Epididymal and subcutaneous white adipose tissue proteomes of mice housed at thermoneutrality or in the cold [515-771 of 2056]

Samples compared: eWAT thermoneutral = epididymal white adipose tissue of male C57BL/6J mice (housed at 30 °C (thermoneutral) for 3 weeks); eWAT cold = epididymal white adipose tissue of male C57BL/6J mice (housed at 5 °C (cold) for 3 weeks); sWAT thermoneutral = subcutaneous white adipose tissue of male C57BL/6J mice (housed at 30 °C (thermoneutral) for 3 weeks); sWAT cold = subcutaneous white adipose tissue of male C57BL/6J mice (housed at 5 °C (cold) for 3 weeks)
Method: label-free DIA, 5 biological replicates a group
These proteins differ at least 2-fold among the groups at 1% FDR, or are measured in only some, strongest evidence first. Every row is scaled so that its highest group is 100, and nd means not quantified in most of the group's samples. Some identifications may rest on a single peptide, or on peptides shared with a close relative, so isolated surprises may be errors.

gene name	protein name	eWAT thermoneutral	eWAT cold	sWAT thermoneutral	sWAT cold
Bckdha	2-oxoisovalerate dehydrogenase subunit alpha, mitochondrial	49	85	33	100
Ptgr3	Prostaglandin reductase-3	40	66	36	100
Aldh4a1	Delta-1-pyrroline-5-carboxylate dehydrogenase, mitochondrial	27	100	37	87
Clstn3	Calsyntenin-3	35	56	40	100
Itgam	Integrin alpha-M	61	33	100	68
Serpinf1	Pigment epithelium-derived factor	37	33	100	70
Epdr1	Mammalian ependymin-related protein 1	37	32	100	74
Pgk1	Phosphoglycerate kinase 1	29	37	50	100
Cmc1	COX assembly mitochondrial protein homolog	34	68	37	100
Itga3	Integrin alpha-3	100	95	37	43
Akap4	A-kinase anchor protein 4	15	100	nd	8
Abhd11	sn-1-specific diacylglycerol lipase ABHD11	38	76	33	100
Mrpl4	Large ribosomal subunit protein uL4m	29	64	31	100
Mrpl50	Large ribosomal subunit protein mL50	31	59	31	100
Q0VG49	Uncharacterized protein C15orf61 homolog	nd	50	20	100
H2ax/H2ac21/Hist1h2af/…	Histone H2AX	18	38	100	72
Gpi	Glucose-6-phosphate isomerase	33	36	38	100
Trex1	Three-prime repair exonuclease 1	49	28	100	54
Nufip2	FMR1-interacting protein NUFIP2	24	91	64	100
Clec3b	Tetranectin	45	36	100	81
Mndal/Ifi211/Ifi205a	Myeloid cell nuclear differentiation antigen-like protein	42	31	100	51
Endog	Endonuclease G, mitochondrial	37	53	44	100
Gfpt2	Glutamine--fructose-6-phosphate aminotransferase [isomerizing] 2	32	41	100	78
Mrpl13	Large ribosomal subunit protein uL13m	38	68	36	100
Hccs	Holocytochrome c-type synthase	43	53	39	100
Slc25a22	Mitochondrial glutamate carrier 1	37	67	34	100
Fabp5	Fatty acid-binding protein 5	25	46	28	100
Cbr4	3-oxoacyl-[acyl-carrier-protein] reductase	37	78	36	100
Mrps15	Small ribosomal subunit protein uS15m	32	69	40	100
Nat8l	N-acetylaspartate synthetase	24	63	33	100
Pygl	Glycogen phosphorylase, liver form	30	52	29	100
Tgfbi	Transforming growth factor-beta-induced protein ig-h3	33	37	100	74
Mrpl49	Large ribosomal subunit protein mL49	36	71	34	100
Trmu	Mitochondrial tRNA-specific 2-thiouridylase 1	43	75	37	100
Mrpl1	Large ribosomal subunit protein uL1m	21	49	32	100
Txn2	Thioredoxin, mitochondrial	33	58	35	100
Fxn	Frataxin, mitochondrial	28	69	31	100
Echs1	Enoyl-CoA hydratase, mitochondrial	36	58	37	100
Gatc	Glutamyl-tRNA(Gln) amidotransferase subunit C, mitochondrial	29	62	28	100
Adgrg2	Adhesion G-protein coupled receptor G2	100	93	18	15
Gadd45gip1	Large ribosomal subunit protein mL64	24	60	32	100
Smim12	Small integral membrane protein 12	29	46	31	100
Mul1	Mitochondrial ubiquitin ligase activator of NFKB 1	35	47	43	100
Sdr39u1	Epimerase family protein SDR39U1	30	55	29	100
Got1	Aspartate aminotransferase, cytoplasmic	38	30	63	100
Ptcd3	Small ribosomal subunit protein mS39	38	70	35	100
Mrps2	Small ribosomal subunit protein uS2m	35	62	41	100
Vldlr	Very low-density lipoprotein receptor	58	38	52	100
Ccdc124	Coiled-coil domain-containing protein 124	24	67	53	100
Hspe1	10 kDa heat shock protein, mitochondrial	33	72	31	100
Apod	Apolipoprotein D	59	38	100	64
Fut11	GDP-fucose protein O-fucosyltransferase 4	100	74	56	35
Clybl	Citramalyl-CoA lyase, mitochondrial	41	59	34	100
Acaa1b/Acaa1a	3-ketoacyl-CoA thiolase B, peroxisomal	67	100	37	76
D8Ertd738e	Leydig cell tumor 10 kDa protein homolog	29	45	100	50
Samm50	Sorting and assembly machinery component 50 homolog	38	61	37	100
Clpx	ATP-dependent clpX-like chaperone, mitochondrial	46	75	37	100
Mtss1	Protein MTSS 1	28	80	80	100
Exog	Nuclease EXOG, mitochondrial	31	57	69	100
Poldip2	Polymerase delta-interacting protein 2	56	69	39	100
Sco1	Protein SCO1 homolog, mitochondrial	31	61	37	100
Sema4a	Semaphorin-4A	37	30	100	52
Mrpl53	Large ribosomal subunit protein mL53	28	61	36	100
Phb1	Prohibitin 1	41	67	39	100
Irf4	Interferon regulatory factor 4	29	51	100	82
Arhgdib	Rho GDP-dissociation inhibitor 2	45	31	100	48
Lrrc25	Leucine-rich repeat-containing protein 25	55	34	100	68
Maz	Myc-associated zinc finger protein	19	30	100	81
Mrpl45	Large ribosomal subunit protein mL45	44	73	38	100
F13a1	Coagulation factor XIII A chain	44	31	100	68
Hsd17b8	(3R)-3-hydroxyacyl-CoA dehydrogenase	38	78	39	100
Phb2	Prohibitin-2	38	69	43	100
Ndufaf7	Protein arginine methyltransferase NDUFAF7, mitochondrial	51	67	37	100
Fcer1g	High affinity immunoglobulin epsilon receptor subunit gamma	58	34	100	69
Gys2	Glycogen [starch] synthase, liver	27	39	17	100
Nfatc2	Nuclear factor of activated T-cells, cytoplasmic 2	52	27	100	48
Gstt1	Glutathione S-transferase theta-1	100	46	67	35
Lrriq3	Leucine-rich repeat and IQ domain-containing protein 3	100	nd	21	27
Miga2	Mitoguardin 2	41	68	37	100
Hibadh	3-hydroxyisobutyrate dehydrogenase, mitochondrial	43	60	35	100
Snw1	SNW domain-containing protein 1	19	90	100	88
Ccdc51	Mitochondrial potassium channel	29	60	39	100
Il16	Pro-interleukin-16	28	38	100	50
Pi16	Peptidase inhibitor 16	27	27	100	65
Tufm	Elongation factor Tu, mitochondrial	42	62	39	100
Q80WR5	UPF0688 protein C1orf174 homolog	21	76	100	89
Akap1	A-kinase anchor protein 1, mitochondrial	42	66	47	100
Tacc3	Transforming acidic coiled-coil-containing protein 3	nd	29	47	100
Ugt1a6	UDP-glucuronosyltransferase 1A6	100	72	52	33
Tomm5	Mitochondrial import receptor subunit TOM5 homolog	35	63	32	100
Afg3l2	Mitochondrial inner membrane m-AAA protease component AFG3L2	39	64	40	100
Mrps18a	Large ribosomal subunit protein mL66	37	79	25	100
Mical1	[F-actin]-monooxygenase MICAL1	41	37	100	51
Rhot2	Mitochondrial Rho GTPase 2	44	65	43	100
Mrpl39	Large ribosomal subunit protein mL39	42	71	36	100
Lactb2	Endoribonuclease LACTB2	53	83	37	100
Abat	4-aminobutyrate aminotransferase, mitochondrial	100	60	42	26
Scd2/Scd1	Stearoyl-CoA desaturase 2	34	88	25	100
Slc43a2	Large neutral amino acids transporter small subunit 4	32	50	66	100
Syk	Tyrosine-protein kinase SYK	46	32	100	50
Bspry	B box and SPRY domain-containing protein	23	31	100	70
Pcnt	Pericentrin	42	35	100	62
Chl1	Neural cell adhesion molecule L1-like protein	24	nd	100	89
Hsd17b12	Very-long-chain 3-oxoacyl-CoA reductase	36	73	31	100
Fdx2	Ferredoxin-2, mitochondrial	45	83	30	100
Adss1	Adenylosuccinate synthetase isozyme 1	18	15	100	43
Glul	Glutamine synthetase	52	97	37	100
Ybx2	Y-box-binding protein 2	17	35	29	100
Ftl1	Ferritin light chain 1	55	40	100	91
Cnst	Consortin	39	65	35	100
Mrpl16	Large ribosomal subunit protein uL16m	38	67	37	100
Ciapin1	Anamorsin	45	52	40	100
Dock2	Dedicator of cytokinesis protein 2	38	29	100	41
Cend1	Cell cycle exit and neuronal differentiation protein 1	nd	31	46	100
Mrps18c	Small ribosomal subunit protein bS18m	24	49	49	100
Mybpc2	Myosin-binding protein C, fast-type	6	nd	100	24
Uqcc2	Ubiquinol-cytochrome c reductase complex assembly factor 2	28	44	36	100
Mcat	Malonyl-CoA-acyl carrier protein transacylase, mitochondrial	46	85	43	100
Mrps21	Small ribosomal subunit protein bS21m	22	38	34	100
Tmem70	Transmembrane protein 70, mitochondrial	33	57	34	100
Higd1a	HIG1 domain family member 1A, mitochondrial	14	36	24	100
Hbb-y	Hemoglobin subunit epsilon-Y2	66	100	28	57
Pkm	Pyruvate kinase PKM	29	37	46	100
Tst	Thiosulfate sulfurtransferase	25	93	45	100
Gstt3	Glutathione S-transferase theta-3	100	53	55	36
Coa3	Cytochrome c oxidase assembly factor 3 homolog, mitochondrial	43	49	40	100
Oxld1	Oxidoreductase-like domain-containing protein 1	25	67	26	100
Wls	Protein wntless homolog	100	70	67	33
Acvr1c	Activin receptor type-1C	100	80	47	34
Pml	Protein PML	40	36	100	61
Gamt	Guanidinoacetate N-methyltransferase	100	58	57	34
Nid2	Nidogen-2	100	51	52	32
Mrpl54	Large ribosomal subunit protein mL54	29	72	35	100
Adgre1	Adhesion G protein-coupled receptor E1	97	22	100	57
Eci2	Enoyl-CoA delta isomerase 2	43	70	38	100
Evl	Ena/VASP-like protein	40	27	100	49
Mid1ip1	Mid1-interacting protein 1	36	81	32	100
Mrpl46	Large ribosomal subunit protein mL46	37	59	37	100
Cmtm7	CKLF-like MARVEL transmembrane domain-containing protein 7	28	37	100	59
Rasal3	RAS protein activator like-3	21	9	100	24
Znf185	Zinc finger protein 185	100	62	41	18
Mtg1	Mitochondrial ribosome-associated GTPase 1	39	64	29	100
Hmgb2/Hmgb1	High mobility group protein B2	23	84	100	68
Tekt4	Tektin-4	23	27	21	100
Atpaf2	ATP synthase mitochondrial F1 complex assembly factor 2	47	62	38	100
Clpb	Mitochondrial disaggregase	47	67	42	100
Prom1	Prominin-1	nd	13	80	100
Fdps	Farnesyl pyrophosphate synthase	41	85	35	100
Aif1l	Allograft inflammatory factor 1-like	31	29	100	77
Rassf8	Ras association domain-containing protein 8	28	23	100	85
Ndufaf5	Arginine-hydroxylase NDUFAF5, mitochondrial	34	45	36	100
Mrps28	Small ribosomal subunit protein bS1m	51	68	37	100
Hk3	Hexokinase-3	48	32	100	59
Oxa1l	Mitochondrial inner membrane protein OXA1L	41	50	35	100
Mrps30	Large ribosomal subunit protein mL65	40	64	35	100
Tmem11	Transmembrane protein 11, mitochondrial	39	58	37	100
Tmlhe	Trimethyllysine dioxygenase, mitochondrial	64	83	40	100
Timm50	Mitochondrial import inner membrane translocase subunit TIM50	57	74	43	100
Acad11	Acyl-CoA dehydrogenase family member 11	68	84	35	100
Hbb-bh1	Hemoglobin subunit beta-H1	67	100	30	59
Dap3	Small ribosomal subunit protein mS29	38	77	39	100
Ncf2	Neutrophil cytosol factor 2	64	33	100	43
Lsp1	Lymphocyte-specific protein 1	42	26	100	43
Pgk2/Pgk1	Phosphoglycerate kinase 2	31	45	53	100
Timm21	Mitochondrial import inner membrane translocase subunit Tim21	43	70	41	100
Limd2/Lima1	LIM domain-containing protein 2	27	43	100	59
Atad2	ATPase family AAA domain-containing protein 2	26	29	100	83
Mrpl21	Large ribosomal subunit protein bL21m	37	64	36	100
Rcsd1	CapZ-interacting protein	32	44	100	68
Zbp1	Z-DNA-binding protein 1	18	27	100	55
Nudt19	Acyl-coenzyme A diphosphatase NUDT19	68	70	37	100
Tmem126b	Complex I assembly factor TMEM126B, mitochondrial	35	44	33	100
Myo1d	Unconventional myosin-Id	100	80	48	41
Mrps9	Small ribosomal subunit protein uS9m	30	61	38	100
Vars2	Valine--tRNA ligase, mitochondrial	40	65	41	100
Nipsnap2	Protein NipSnap homolog 2	39	57	43	100
Bckdhb	2-oxoisovalerate dehydrogenase subunit beta, mitochondrial	44	81	37	100
Pc	Pyruvate carboxylase, mitochondrial	33	100	32	90
Mrpl33	Large ribosomal subunit protein bL33m	22	87	25	100
Pkhd1l1	Fibrocystin-L	29	25	99	100
Pex16	Peroxisomal membrane protein PEX16	47	100	31	72
Sars2	Serine--tRNA ligase, mitochondrial	43	52	53	100
Uqcr11	Cytochrome b-c1 complex subunit 10	13	28	27	100
Sfxn1	Sideroflexin-1	60	100	36	70
Nagk	N-acetyl-D-glucosamine kinase	100	58	66	41
Cotl1	Coactosin-like protein	56	35	100	51
Rassf2	Ras association domain-containing protein 2	33	73	100	79
Ehhadh	Peroxisomal bifunctional enzyme	60	91	31	100
Gipc1	PDZ domain-containing protein GIPC1	30	80	69	100
Uqcc6	Ubiquinol-cytochrome c reductase complex assembly factor 6	34	49	32	100
Nfu1	NFU1 iron-sulfur cluster scaffold homolog, mitochondrial	38	62	35	100
Scd1	Acyl-CoA desaturase 1	24	69	26	100
Rgs10	Regulator of G-protein signaling 10	50	34	100	62
Serpinb1a	Leukocyte elastase inhibitor A	44	36	100	52
Slc4a4	Electrogenic sodium bicarbonate cotransporter 1	44	38	26	100
Ldhd	Probable D-lactate dehydrogenase, mitochondrial	34	100	23	90
Tomm20	Mitochondrial import receptor subunit TOM20 homolog	50	83	38	100
Dennd4b	DENN domain-containing protein 4B	27	25	100	90
Akap8l	A-kinase anchor protein 8-like	26	72	100	90
Nudt13	NAD(P)H pyrophosphatase NUDT13, mitochondrial	34	50	43	100
Plcd1	1-phosphatidylinositol 4,5-bisphosphate phosphodiesterase delta-1	100	51	55	38
Acat2	Acetyl-CoA acetyltransferase, cytosolic	52	100	39	86
Aif1	Allograft inflammatory factor 1	52	26	100	43
Wars2	Tryptophan--tRNA ligase, mitochondrial	40	53	55	100
Chp2	Calcineurin B homologous protein 2	54	35	93	100
Fars2	Phenylalanine--tRNA ligase, mitochondrial	54	75	41	100
Tmem135	Transmembrane protein 135	42	100	32	98
Aars2	Alanine--tRNA ligase, mitochondrial	39	48	38	100
Pgam1	Phosphoglycerate mutase 1	47	55	42	100
Magee1	Melanoma-associated antigen E1	26	100	33	79
Uri1	Unconventional prefoldin RPB5 interactor	22	57	61	100
Gsdme	Gasdermin-E	50	100	26	51
Esyt1	Extended synaptotagmin-1	100	61	65	38
Trap1	Heat shock protein 75 kDa, mitochondrial	55	84	41	100
Gpnmb	Transmembrane glycoprotein NMB	35	24	100	75
Abcb7	Iron-sulfur clusters transporter ABCB7, mitochondrial	42	49	64	100
Dnajc11	DnaJ homolog subfamily C member 11	46	69	44	100
Ldb3	LIM domain-binding protein 3	9	10	100	19
Aldoa	Fructose-bisphosphate aldolase A	26	31	44	100
Porcn	Protein-serine O-palmitoleoyltransferase porcupine	100	67	50	28
Kctd12	BTB/POZ domain-containing protein KCTD12	63	43	100	61
Sncb/Sncg	Beta-synuclein	100	27	83	24
Coq6	Ubiquinone biosynthesis monooxygenase COQ6, mitochondrial	31	67	42	100
Rab11fip5	Rab11 family-interacting protein 5	40	58	100	100
Q9CWB7	Glutaredoxin-like protein C5orf63 homolog	34	81	28	100
Slc16a10	Monocarboxylate transporter 10	100	41	40	30
Abca7	ATP-binding cassette sub-family A member 7	29	62	55	100
Suclg2	Succinate--CoA ligase [GDP-forming] subunit beta, mitochondrial	42	77	43	100
Pecr	Peroxisomal trans-2-enoyl-CoA reductase	48	100	33	61
Tmem43	Transmembrane protein 43	100	54	65	35
Parl	Presenilin-associated rhomboid-like protein, mitochondrial	42	49	39	100
Tshr	Thyrotropin receptor	100	65	49	26
Apool	MICOS complex subunit Mic27	42	71	38	100
Akr1c13	Aldo-keto reductase family 1 member C13	100	71	46	30
Fam162a	Protein FAM162A	41	58	37	100
Mcm4	DNA replication licensing factor MCM4	47	22	100	74
Edf1	Endothelial differentiation-related factor 1	29	89	80	100
Pitx2	Pituitary homeobox 2	26	48	20	100
Elovl6	Very long chain fatty acid elongase 6	nd	38	32	100
Mrpl10	Large ribosomal subunit protein uL10m	36	68	48	100
Amph	Amphiphysin	34	69	42	100
Jade2	E3 ubiquitin-protein ligase Jade-2	10	28	19	100
Acad8	Isobutyryl-CoA dehydrogenase, mitochondrial	45	74	43	100
Fbln5	Fibulin-5	99	100	45	36
Gbe1	1,4-alpha-glucan-branching enzyme	35	90	31	100
Usp10	Ubiquitin carboxyl-terminal hydrolase 10	55	69	47	100
Pon2	Serum paraoxonase/arylesterase 2	100	54	55	37
Pex3	Peroxisomal biogenesis factor 3	61	100	37	64
Pxmp4	Peroxisomal membrane protein 4	79	100	34	60
Hist1h2af/H2ac15	Histone H2A type 1-F	25	35	100	54
Podn	Podocan	57	42	100	52
Aoc3	Amine oxidase [copper-containing] 3	100	67	57	36
Ntrk2	BDNF/NT-3 growth factors receptor	74	29	100	50
Kif21b	Kinesin-like protein KIF21B	nd	30	89	100
Mtx1	Metaxin-1	49	66	45	100
Clec11a	C-type lectin domain family 11 member A	53	37	100	51
Tpmt	Thiopurine S-methyltransferase	100	99	41	56